Title: Protein levels in differentiated human HepaRG liver cells across a 24-hour tebufenpyrad dose series

Differentiated HepaRG cells, a human hepatic progenitor line from a liver tumour that matures into hepatocyte-like and biliary-like cells, were exposed for 24 hours to the pesticide tebufenpyrad at 1, 5 or 10 µM, or to the 1% DMSO solvent alone. Tebufenpyrad is an acaricide that blocks mitochondrial complex I (NADH:ubiquinone oxidoreductase), which cuts respiration and ATP production and can trigger cellular stress responses. Whole-cell lysates were analysed by label-free proteomics.

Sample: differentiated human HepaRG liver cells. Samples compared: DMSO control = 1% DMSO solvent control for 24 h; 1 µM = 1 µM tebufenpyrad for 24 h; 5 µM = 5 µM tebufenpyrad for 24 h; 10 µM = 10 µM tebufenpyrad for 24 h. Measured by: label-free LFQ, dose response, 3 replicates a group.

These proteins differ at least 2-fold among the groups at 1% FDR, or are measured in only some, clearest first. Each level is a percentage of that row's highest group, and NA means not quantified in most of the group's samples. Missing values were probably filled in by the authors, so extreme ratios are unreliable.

* RPL22L1 Ribosomal protein eL22-like  DMSO control = 94, 1 µM = 100, 5 µM = 32, 10 µM = 14
* HNRNPC/HNRNPCL1/HNRNPCL3/… Heterogeneous nuclear ribonucleoproteins C1/C2  DMSO control = 53, 1 µM = 17, 5 µM = 64, 10 µM = 100
* C3 Complement C3  DMSO control = 100, 1 µM = 60, 5 µM = 26, 10 µM = 23
* UBA3 NEDD8-activating enzyme E1 catalytic subunit  DMSO control = 88, 1 µM = 81, 5 µM = 100, 10 µM = 26
* ASNS Asparagine synthetase [glutamine-hydrolyzing]  DMSO control = 36, 1 µM = 24, 5 µM = 100, 10 µM = 90
* CHCHD2/CHCHD2P9 Coiled-coil-helix-coiled-coil-helix domain-containing protein 2  DMSO control = 34, 1 µM = 66, 5 µM = 100, 10 µM = 67
* RHOB Rho-related GTP-binding protein RhoB  DMSO control = 88, 1 µM = 28, 5 µM = 66, 10 µM = 100
* SQSTM1 Sequestosome-1  DMSO control = 28, 1 µM = 40, 5 µM = 100, 10 µM = 96
* STAT3 Signal transducer and activator of transcription 3  DMSO control = 100, 1 µM = 86, 5 µM = 56, 10 µM = 43
* SDF4 45 kDa calcium-binding protein  DMSO control = 100, 1 µM = 80, 5 µM = 35, 10 µM = 35
* CSDE1 Cold shock domain-containing protein E1  DMSO control = 100, 1 µM = 94, 5 µM = 51, 10 µM = 40
* ANXA8L1 Annexin A8-like protein 1  DMSO control = 100, 1 µM = 75, 5 µM = 48, 10 µM = 49
* LRP1 Prolow-density lipoprotein receptor-related protein 1  DMSO control = 100, 1 µM = 83, 5 µM = 51, 10 µM = 47
* RBMX/RBMXL2 RNA-binding motif protein, X chromosome  DMSO control = 53, 1 µM = 45, 5 µM = 85, 10 µM = 100
* CHDH Choline dehydrogenase, mitochondrial  DMSO control = 91, 1 µM = 100, 5 µM = 91, 10 µM = 41
* S100A2 Protein S100-A2  DMSO control = 50, 1 µM = 100, 5 µM = 70, 10 µM = 48
* ORM1 Alpha-1-acid glycoprotein 1  DMSO control = 100, 1 µM = 78, 5 µM = 48, 10 µM = 43
* MTIF2 Translation initiation factor IF-2, mitochondrial  DMSO control = 100, 1 µM = 98, 5 µM = 95, 10 µM = 41
* SAA1 Serum amyloid A-1 protein  DMSO control = 100, 1 µM = 84, 5 µM = 47, 10 µM = 38

Asparagine synthetase (ASNS) and the autophagy adaptor sequestosome-1 (SQSTM1) are highest at 5 and 10 µM, in line with an integrated stress response to impaired mitochondrial energy production. Acute-phase proteins made by hepatocytes, namely complement C3, serum amyloid A-1 and alpha-1-acid glycoprotein 1, fall steadily with dose alongside their transcriptional regulator STAT3.